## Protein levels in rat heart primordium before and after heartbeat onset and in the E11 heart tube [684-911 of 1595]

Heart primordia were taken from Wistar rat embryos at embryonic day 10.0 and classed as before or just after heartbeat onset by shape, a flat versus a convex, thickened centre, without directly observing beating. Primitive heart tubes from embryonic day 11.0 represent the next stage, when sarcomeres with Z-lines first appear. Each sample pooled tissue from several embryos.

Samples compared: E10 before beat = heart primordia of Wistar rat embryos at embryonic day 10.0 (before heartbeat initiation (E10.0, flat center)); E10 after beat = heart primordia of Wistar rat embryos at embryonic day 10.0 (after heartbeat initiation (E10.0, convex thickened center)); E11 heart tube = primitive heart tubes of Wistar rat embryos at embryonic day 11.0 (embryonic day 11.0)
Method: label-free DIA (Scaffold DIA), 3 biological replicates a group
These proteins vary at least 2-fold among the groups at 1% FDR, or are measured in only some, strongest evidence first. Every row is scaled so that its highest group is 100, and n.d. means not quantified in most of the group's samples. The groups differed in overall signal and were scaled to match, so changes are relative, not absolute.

Cnp [P13233]: E10 before beat = 70, E10 after beat = 100, E11 heart tube = 22; Stat5b [P52632]: E10 before beat = 38, E10 after beat = 32, E11 heart tube = 100; Cgn [D4A4X4]: E10 before beat = 100, E10 after beat = 90, E11 heart tube = 29; Prkd2 [Q5XIS9]: E10 before beat = 89, E10 after beat = 100, E11 heart tube = 32; Hmgxb4 [D4A2N0]: E10 before beat = 79, E10 after beat = 100, E11 heart tube = 18; Cacnb3 [P54287]: E10 before beat = 28, E10 after beat = 13, E11 heart tube = 100; Psme1 [Q63797]: E10 before beat = 32, E10 after beat = 34, E11 heart tube = 100; Pvr [Q5U334]: E10 before beat = 22, E10 after beat = 27, E11 heart tube = 100; Naga [Q66H12]: E10 before beat = 38, E10 after beat = 37, E11 heart tube = 100; Cdh5 [F1M7E5]: E10 before beat = 32, E10 after beat = 46, E11 heart tube = 100; Iqgap1 [G3V7Q7]: E10 before beat = 94, E10 after beat = 100, E11 heart tube = 38; Coro1a [Q91ZN1]: E10 before beat = 100, E10 after beat = 82, E11 heart tube = 32.
Urgcp [A0A096MJ37]: E10 before beat = 13, E10 after beat = 16, E11 heart tube = 100; Fermt2 [A0A0G2JWC7]: E10 before beat = 40, E10 after beat = 42, E11 heart tube = 100; LOC100910275 [A0A0G2QC32]: E10 before beat = 92, E10 after beat = 100, E11 heart tube = 16; Lgals1 [P11762]: E10 before beat = 27, E10 after beat = 27, E11 heart tube = 100; Knl1 [D3ZNX2]: E10 before beat = 100, E10 after beat = 94, E11 heart tube = 27; Ankrd52 [D4ACT4]: E10 before beat = 18, E10 after beat = 17, E11 heart tube = 100; Mvp [Q62667]: E10 before beat = 35, E10 after beat = 33, E11 heart tube = 100; Cdca2 [D4ADI8]: E10 before beat = 100, E10 after beat = 71, E11 heart tube = 33; Serping1 [Q6P734]: E10 before beat = 98, E10 after beat = 100, E11 heart tube = 32; Srf [D3ZHH8]: E10 before beat = 34, E10 after beat = 36, E11 heart tube = 100; Cirbp [P60825]: E10 before beat = 37, E10 after beat = 35, E11 heart tube = 100; Klhl11 [D3ZPJ1]: E10 before beat = 97, E10 after beat = 100, E11 heart tube = 24.
Rcor2 [Q5FWT8]: E10 before beat = 92, E10 after beat = 100, E11 heart tube = 38; Gls [P13264]: E10 before beat = 38, E10 after beat = 41, E11 heart tube = 100; Gch1 [P22288]: E10 before beat = 100, E10 after beat = 94, E11 heart tube = 21; Pdcd4 [Q9JID1]: E10 before beat = 93, E10 after beat = 100, E11 heart tube = 33; Ndufaf7 [Q5XI79]: E10 before beat = 30, E10 after beat = 38, E11 heart tube = 100; Efcab7 [D3ZZK0]: E10 before beat = 97, E10 after beat = 100, E11 heart tube = 16; Ptgr2 [Q5BK81]: E10 before beat = 31, E10 after beat = 25, E11 heart tube = 100; Col4a1 [F1MA59]: E10 before beat = 42, E10 after beat = 31, E11 heart tube = 100; Xpo6 [G3V858]: E10 before beat = 100, E10 after beat = 99, E11 heart tube = 32; Hip1r [F1LML7]: E10 before beat = 72, E10 after beat = 100, E11 heart tube = 29; Ckap4 [D3ZH41]: E10 before beat = 42, E10 after beat = 42, E11 heart tube = 100; Map2 [P15146]: E10 before beat = 100, E10 after beat = 100, E11 heart tube = 27.
Itgb1 [P49134]: E10 before beat = 41, E10 after beat = 42, E11 heart tube = 100; Nherf1 [Q9JJ19]: E10 before beat = 100, E10 after beat = 90, E11 heart tube = 26; Crat [Q704S8]: E10 before beat = 17, E10 after beat = 19, E11 heart tube = 100; Anxa3 [P14669]: E10 before beat = 25, E10 after beat = 29, E11 heart tube = 100; Zeb2 [E9PTC3]: E10 before beat = 100, E10 after beat = 98, E11 heart tube = 28; Lactb [D3ZFJ6]: E10 before beat = 32, E10 after beat = 33, E11 heart tube = 100; Cmas [P69060]: E10 before beat = 23, E10 after beat = 28, E11 heart tube = 100; Mapkapk2 [F1M9C0]: E10 before beat = 42, E10 after beat = 43, E11 heart tube = 100; Fam114a1 [D4A777]: E10 before beat = 42, E10 after beat = 51, E11 heart tube = 100; Sox11 [P0C1G9]: E10 before beat = 100, E10 after beat = 86, E11 heart tube = 27; Krt8 [Q10758]: E10 before beat = 100, E10 after beat = 99, E11 heart tube = 24; Hpf1 [D3ZMN2]: E10 before beat = 84, E10 after beat = 100, E11 heart tube = 34.
Ago1 [D4AC38]: E10 before beat = 96, E10 after beat = 100, E11 heart tube = 24; Tpbg [Q5PQV5]: E10 before beat = 64, E10 after beat = 100, E11 heart tube = 20; Nphp3 [D4A1W7]: E10 before beat = 68, E10 after beat = 100, E11 heart tube = 17; Prdx3 [Q9Z0V6]: E10 before beat = 37, E10 after beat = 37, E11 heart tube = 100; Znhit2 [B5DEI7]: E10 before beat = 100, E10 after beat = 96, E11 heart tube = 37; Tspan8 [O55158]: E10 before beat = 34, E10 after beat = 28, E11 heart tube = 100; Arhgap42 [F1M2Q1]: E10 before beat = 23, E10 after beat = 22, E11 heart tube = 100; Mecp2 [Q00566]: E10 before beat = 35, E10 after beat = 35, E11 heart tube = 100; Psip1 [Q812D1]: E10 before beat = 91, E10 after beat = 100, E11 heart tube = 41; Akt1 [P47196]: E10 before beat = 40, E10 after beat = 45, E11 heart tube = 100; M0R6W5 (Uncharacterized protein): E10 before beat = 41, E10 after beat = 31, E11 heart tube = 100; C2cd2 [Q6P691]: E10 before beat = 20, E10 after beat = 31, E11 heart tube = 100.
Nvl [D3ZTY9]: E10 before beat = 100, E10 after beat = 100, E11 heart tube = 39; Lin28b [D3ZIK1]: E10 before beat = 97, E10 after beat = 100, E11 heart tube = 37; Tbpl1 [D4A898]: E10 before beat = 100, E10 after beat = 95, E11 heart tube = 39; Recql4 [D4A5W5]: E10 before beat = 100, E10 after beat = 90, E11 heart tube = 18; Nuf2 [Q6AYL9]: E10 before beat = 98, E10 after beat = 100, E11 heart tube = 38; Hspa1a [P0DMW0]: E10 before beat = 35, E10 after beat = 39, E11 heart tube = 100; Idh3B [Q68FX0]: E10 before beat = 42, E10 after beat = 40, E11 heart tube = 100; Itga5 [A0A0G2K1E2]: E10 before beat = 37, E10 after beat = 39, E11 heart tube = 100; Dsg2 [F1LYX9]: E10 before beat = 37, E10 after beat = 30, E11 heart tube = 100; Col6a2 [F1LNH3]: E10 before beat = 100, E10 after beat = 55, E11 heart tube = 15; B3gat3 [B2GV35]: E10 before beat = 16, E10 after beat = 33, E11 heart tube = 100; Bdp1 [D3ZDI4]: E10 before beat = 54, E10 after beat = 100, E11 heart tube = 22.
Hmces [Q5XIJ1]: E10 before beat = 100, E10 after beat = 86, E11 heart tube = 32; Tmem131l [D3ZRG1]: E10 before beat = 100, E10 after beat = 93, E11 heart tube = 24; Stx7 [O70257]: E10 before beat = 31, E10 after beat = 43, E11 heart tube = 100; Nit2 [Q497B0]: E10 before beat = 43, E10 after beat = 37, E11 heart tube = 100; Ina [P23565]: E10 before beat = 65, E10 after beat = 100, E11 heart tube = 15; Pdp1 [O88483]: E10 before beat = 30, E10 after beat = 34, E11 heart tube = 100; Tmem106b [Q6AYA5]: E10 before beat = 41, E10 after beat = 34, E11 heart tube = 100; Cfl2 [M0RC65]: E10 before beat = 41, E10 after beat = 41, E11 heart tube = 100; Cox7a2 [P35171]: E10 before beat = 31, E10 after beat = 27, E11 heart tube = 100; Rbp4 [P04916]: E10 before beat = 47, E10 after beat = 33, E11 heart tube = 100; Nhsl1 [A0A0G2JZL4]: E10 before beat = 16, E10 after beat = 35, E11 heart tube = 100; Dpysl5 [Q9JHU0]: E10 before beat = 96, E10 after beat = 100, E11 heart tube = 31.
Snapc2 [Q68FX5]: E10 before beat = 100, E10 after beat = 98, E11 heart tube = 23; Sugp2 [D3ZJH2]: E10 before beat = 36, E10 after beat = 37, E11 heart tube = 100; Mafb [P54842]: E10 before beat = 14, E10 after beat = 100, E11 heart tube = n.d.; Fgd5 [F1LTE6]: E10 before beat = 15, E10 after beat = 15, E11 heart tube = 100; Utrn [G3V7L1]: E10 before beat = 41, E10 after beat = 47, E11 heart tube = 100; Jarid2 [M0RBV7]: E10 before beat = 100, E10 after beat = 86, E11 heart tube = 31; Anxa4 [P55260]: E10 before beat = 100, E10 after beat = 86, E11 heart tube = 28; Aarsd1 [Q5XI97]: E10 before beat = 41, E10 after beat = 49, E11 heart tube = 100; Bbs2 [Q99MH9]: E10 before beat = 53, E10 after beat = 100, E11 heart tube = 22; Uqcrh [Q5M9I5]: E10 before beat = 28, E10 after beat = 35, E11 heart tube = 100; Cd44 [P26051]: E10 before beat = 31, E10 after beat = 37, E11 heart tube = 100; Reep5 [B2RZ37]: E10 before beat = 41, E10 after beat = 38, E11 heart tube = 100.
Llgl2 [A0A0G2JU05]: E10 before beat = 42, E10 after beat = 39, E11 heart tube = 100; Usp42 [D3ZU96]: E10 before beat = 53, E10 after beat = 100, E11 heart tube = 20; Rgs12 [O08774]: E10 before beat = 88, E10 after beat = 100, E11 heart tube = 31; Srsf9 [Q5PPI1]: E10 before beat = 100, E10 after beat = 97, E11 heart tube = 38; Ephx1 [P07687]: E10 before beat = 100, E10 after beat = 87, E11 heart tube = 22; Myof [A0A0G2K695]: E10 before beat = 100, E10 after beat = 19, E11 heart tube = 71; Brd8 [E9PTN1]: E10 before beat = 92, E10 after beat = 100, E11 heart tube = 36; Ndufa5 [Q63362]: E10 before beat = 32, E10 after beat = 32, E11 heart tube = 100; Idh1 [P41562]: E10 before beat = 42, E10 after beat = 48, E11 heart tube = 100; Efr3a [D4ADS9]: E10 before beat = 31, E10 after beat = 26, E11 heart tube = 100; Acsl1 [P18163]: E10 before beat = 39, E10 after beat = 36, E11 heart tube = 100; Bag3 [Q5U2U8]: E10 before beat = 41, E10 after beat = 29, E11 heart tube = 100.
Ift70b [B2RYD6]: E10 before beat = 93, E10 after beat = 100, E11 heart tube = 25; Mbl2 [P08661]: E10 before beat = 100, E10 after beat = 95, E11 heart tube = 21; Patz1 [D3ZX15]: E10 before beat = 98, E10 after beat = 100, E11 heart tube = 28; Adam19 [D3ZPM7]: E10 before beat = 33, E10 after beat = 30, E11 heart tube = 100; Hpdl [Q5XIH9]: E10 before beat = 43, E10 after beat = 34, E11 heart tube = 100; Pcyt1a [P19836]: E10 before beat = 34, E10 after beat = 36, E11 heart tube = 100; Anxa2 [Q07936]: E10 before beat = 38, E10 after beat = 35, E11 heart tube = 100; Picalm [O55012]: E10 before beat = 42, E10 after beat = 44, E11 heart tube = 100; Rbpms [A0A8I6G705]: E10 before beat = 37, E10 after beat = 38, E11 heart tube = 100; Idh3g [P41565]: E10 before beat = 40, E10 after beat = 33, E11 heart tube = 100; Znf622 [Q7TM96]: E10 before beat = 100, E10 after beat = 87, E11 heart tube = 35; Ndufs1 [Q66HF1]: E10 before beat = 46, E10 after beat = 46, E11 heart tube = 100.
Vps13a [D4A899]: E10 before beat = 42, E10 after beat = 37, E11 heart tube = 100; Ndufa11 [Q80W89]: E10 before beat = 36, E10 after beat = 32, E11 heart tube = 100; Plgrkt [D4ACN8]: E10 before beat = 35, E10 after beat = 44, E11 heart tube = 100; Pimreg [B0BN57]: E10 before beat = 94, E10 after beat = 100, E11 heart tube = 31; Arfgef1 [D4A631]: E10 before beat = 44, E10 after beat = 45, E11 heart tube = 100; Mylk [D3ZFU9]: E10 before beat = 85, E10 after beat = 100, E11 heart tube = 33; Rsu1 [D4A8F2]: E10 before beat = 41, E10 after beat = 41, E11 heart tube = 100; Maz [A0A0G2KAJ3]: E10 before beat = 100, E10 after beat = 85, E11 heart tube = 32; Esyt1 [Q9Z1X1]: E10 before beat = 41, E10 after beat = 41, E11 heart tube = 100; Plcd3 [D4A978]: E10 before beat = 21, E10 after beat = 18, E11 heart tube = 100; Vasp [A0A0G2K9C0]: E10 before beat = 41, E10 after beat = 42, E11 heart tube = 100; Mis18bp1 [A0A0G2JZZ6]: E10 before beat = 85, E10 after beat = 100, E11 heart tube = 32.
Kansl1 [A0A0G2K8Z6]: E10 before beat = 100, E10 after beat = 73, E11 heart tube = 16; Parva [Q9HB97]: E10 before beat = 38, E10 after beat = 48, E11 heart tube = 100; Isca2 [D4A4L5]: E10 before beat = 27, E10 after beat = 41, E11 heart tube = 100; Rbpms2 [B5DFF2]: E10 before beat = 39, E10 after beat = 41, E11 heart tube = 100; Slc25a17 [B2GUY8]: E10 before beat = 89, E10 after beat = 100, E11 heart tube = 36; Fsd1 [B1H2A2]: E10 before beat = 98, E10 after beat = 100, E11 heart tube = 26; Rps6ka5 [A0A0G2K366]: E10 before beat = 29, E10 after beat = 35, E11 heart tube = 100; Dkk3 [B1H219]: E10 before beat = 34, E10 after beat = 19, E11 heart tube = 100; Stk39 [O88506]: E10 before beat = 28, E10 after beat = 24, E11 heart tube = 100; Sox9 [F1LYL9]: E10 before beat = 100, E10 after beat = 96, E11 heart tube = 32; Nsd2 [D4A9J4]: E10 before beat = 93, E10 after beat = 100, E11 heart tube = 44; Slc25a29 [Q5HZE0]: E10 before beat = 80, E10 after beat = 100, E11 heart tube = 23.
Fam117b [F1M8D5]: E10 before beat = 97, E10 after beat = 100, E11 heart tube = 26; Agpat3 [G3V648]: E10 before beat = 33, E10 after beat = 35, E11 heart tube = 100; Baz2a [A0A0G2K178]: E10 before beat = 100, E10 after beat = 95, E11 heart tube = 40; Ubxn2b [P0C627]: E10 before beat = 100, E10 after beat = 92, E11 heart tube = 18; Bag2 [F1LQH9]: E10 before beat = 36, E10 after beat = 35, E11 heart tube = 100; Lsr [Q9WU74]: E10 before beat = 100, E10 after beat = 90, E11 heart tube = 37; Zbtb39 [D3ZC02]: E10 before beat = 87, E10 after beat = 100, E11 heart tube = 32; Nmt2 [F1M110]: E10 before beat = 97, E10 after beat = 100, E11 heart tube = 40; Rtkn [Q6V7V2]: E10 before beat = 80, E10 after beat = 100, E11 heart tube = 25; Prkar1a [P09456]: E10 before beat = 46, E10 after beat = 44, E11 heart tube = 100; Ccnd2 [Q04827]: E10 before beat = 26, E10 after beat = 38, E11 heart tube = 100; Papolg [D3ZAN6]: E10 before beat = 93, E10 after beat = 100, E11 heart tube = 38.
Zfp106 [A0A0G2JT65]: E10 before beat = 98, E10 after beat = 100, E11 heart tube = 38; Ckap2 [D3ZPD0]: E10 before beat = 100, E10 after beat = 99, E11 heart tube = 39; Zfp451 [G3V7N7]: E10 before beat = 100, E10 after beat = 86, E11 heart tube = 16; Icam4 [D3ZP29]: E10 before beat = 23, E10 after beat = 21, E11 heart tube = 100; Iqsec1 [A0A0G2JUG7]: E10 before beat = 30, E10 after beat = 22, E11 heart tube = 100; RGD1311575 [D4A5F4]: E10 before beat = 77, E10 after beat = 100, E11 heart tube = 18; Rac2 [Q5U1Y2]: E10 before beat = 19, E10 after beat = 32, E11 heart tube = 100; Ofd1 [D3ZUD5]: E10 before beat = 100, E10 after beat = 63, E11 heart tube = 22; Hid1 [D4A0C3]: E10 before beat = 84, E10 after beat = 100, E11 heart tube = 38; Mt-nd5 [P11661]: E10 before beat = 40, E10 after beat = 37, E11 heart tube = 100; Col4a2 [F1M6Q3]: E10 before beat = 39, E10 after beat = 38, E11 heart tube = 100; Fbxo5 [B0BNA4]: E10 before beat = 100, E10 after beat = 99, E11 heart tube = 24.
Fam120a [D4AB03]: E10 before beat = 45, E10 after beat = 46, E11 heart tube = 100; Nacc1 [O35260]: E10 before beat = 100, E10 after beat = 91, E11 heart tube = 39; Ndufb9 [B2RYW3]: E10 before beat = 44, E10 after beat = 42, E11 heart tube = 100; Ssh1 [F1LWM1]: E10 before beat = 33, E10 after beat = 26, E11 heart tube = 100; Rassf8 [D4AAU5]: E10 before beat = 28, E10 after beat = 41, E11 heart tube = 100; Frmd6 [Q8VII0]: E10 before beat = 93, E10 after beat = 100, E11 heart tube = 28; Dag1 [F1M8K0]: E10 before beat = 46, E10 after beat = 44, E11 heart tube = 100; Etl4 [M0R5H1]: E10 before beat = 42, E10 after beat = 42, E11 heart tube = 100; Ptpn21 [Q62728]: E10 before beat = 18, E10 after beat = 20, E11 heart tube = 100; Trmt44 [D3ZS79]: E10 before beat = 72, E10 after beat = 100, E11 heart tube = 19; Tfrc [Q99376]: E10 before beat = 47, E10 after beat = 48, E11 heart tube = 100; Ambra1 [F1LNQ2]: E10 before beat = 96, E10 after beat = 100, E11 heart tube = 27.
Rab1A [Q6NYB7]: E10 before beat = 49, E10 after beat = 28, E11 heart tube = 100; Nid2 [B5DFC9]: E10 before beat = 47, E10 after beat = 42, E11 heart tube = 100; Fth1 [P19132]: E10 before beat = 46, E10 after beat = 28, E11 heart tube = 100; Bicd2 [Q496Z1]: E10 before beat = 43, E10 after beat = 45, E11 heart tube = 100; Trim33 [D3ZUK4]: E10 before beat = 96, E10 after beat = 100, E11 heart tube = 43; Bnip3l [Q4G086]: E10 before beat = 96, E10 after beat = 100, E11 heart tube = 37; Usp54 [Q6IE24]: E10 before beat = 87, E10 after beat = 100, E11 heart tube = 27; Atp5po [Q06647]: E10 before beat = 51, E10 after beat = 46, E11 heart tube = 100; Dst [D3ZC56]: E10 before beat = 100, E10 after beat = 98, E11 heart tube = 35; Man2a1 [P28494]: E10 before beat = 36, E10 after beat = 38, E11 heart tube = 100; Glrx5 [D4ADD7]: E10 before beat = 24, E10 after beat = 27, E11 heart tube = 100; Mavs [Q66HG9]: E10 before beat = 42, E10 after beat = 42, E11 heart tube = 100.
Zmym5 [D3ZPX0]: E10 before beat = 74, E10 after beat = 100, E11 heart tube = 30; Acsf2 [Q499N5]: E10 before beat = 50, E10 after beat = 43, E11 heart tube = 100; Top3a [D4A6J4]: E10 before beat = 77, E10 after beat = 100, E11 heart tube = 17; Kalrn [P97924]: E10 before beat = 20, E10 after beat = 24, E11 heart tube = 100; Dnajb4 [Q5XIP0]: E10 before beat = 22, E10 after beat = 33, E11 heart tube = 100; Wasf1 [Q5BJU7]: E10 before beat = 96, E10 after beat = 100, E11 heart tube = 40; Uqcrc1 [Q68FY0]: E10 before beat = 50, E10 after beat = 43, E11 heart tube = 100; Ppcs [D4A6X7]: E10 before beat = 100, E10 after beat = 89, E11 heart tube = 40; Npepl1 [D4A3E2]: E10 before beat = 37, E10 after beat = 42, E11 heart tube = 100; Acyp2 [P35745]: E10 before beat = 26, E10 after beat = 24, E11 heart tube = 100; Plekhm2 [D4A932]: E10 before beat = 28, E10 after beat = 35, E11 heart tube = 100; Bcat1 [P54690]: E10 before beat = 82, E10 after beat = 100, E11 heart tube = 27.
Gins2 [D3ZSY6]: E10 before beat = 29, E10 after beat = 100, E11 heart tube = 54; Cpd [Q9JHW1]: E10 before beat = 45, E10 after beat = 48, E11 heart tube = 100; Apoe [P02650]: E10 before beat = 43, E10 after beat = 34, E11 heart tube = 100; Esam [Q6AYD4]: E10 before beat = 32, E10 after beat = 36, E11 heart tube = 100; Arl6 [B1WC73]: E10 before beat = 98, E10 after beat = 100, E11 heart tube = 46; Snx18 [D3ZZ38]: E10 before beat = 44, E10 after beat = 43, E11 heart tube = 100; Antxr2 [F1LT78]: E10 before beat = 19, E10 after beat = 38, E11 heart tube = 100; Suv39h2 [D3ZIH5]: E10 before beat = 100, E10 after beat = 92, E11 heart tube = 32; Max [P52164]: E10 before beat = 94, E10 after beat = 100, E11 heart tube = 39; Mgarp [D4A4W7]: E10 before beat = 100, E10 after beat = 93, E11 heart tube = 40; Strn [P70483]: E10 before beat = 49, E10 after beat = 48, E11 heart tube = 100; Brwd3 [D3Z8C5]: E10 before beat = 82, E10 after beat = 100, E11 heart tube = 34.
Cdh11 [F1MAH6]: E10 before beat = 100, E10 after beat = 90, E11 heart tube = 21; P56571 (ES1 protein homolog, mitochondrial): E10 before beat = 44, E10 after beat = 43, E11 heart tube = 100; Cep78 [F1LP29]: E10 before beat = 85, E10 after beat = 100, E11 heart tube = 26; Jmjd1c [F1LMK8]: E10 before beat = 95, E10 after beat = 100, E11 heart tube = 36; Xpc [D4A3D8]: E10 before beat = 94, E10 after beat = 100, E11 heart tube = 35; Acad8 [M0RDK9]: E10 before beat = 24, E10 after beat = 26, E11 heart tube = 100; Tdp1 [Q4G056]: E10 before beat = 94, E10 after beat = 100, E11 heart tube = 35; Hand2 [P61295]: E10 before beat = 29, E10 after beat = 27, E11 heart tube = 100; Crocc [F1M6Q2]: E10 before beat = 100, E10 after beat = 96, E11 heart tube = 39; Apcs [P23680]: E10 before beat = 100, E10 after beat = 95, E11 heart tube = 26; Arhgap29 [Q5PQJ5]: E10 before beat = 45, E10 after beat = 46, E11 heart tube = 100; Glrx [Q9ESH6]: E10 before beat = 75, E10 after beat = 100, E11 heart tube = 33.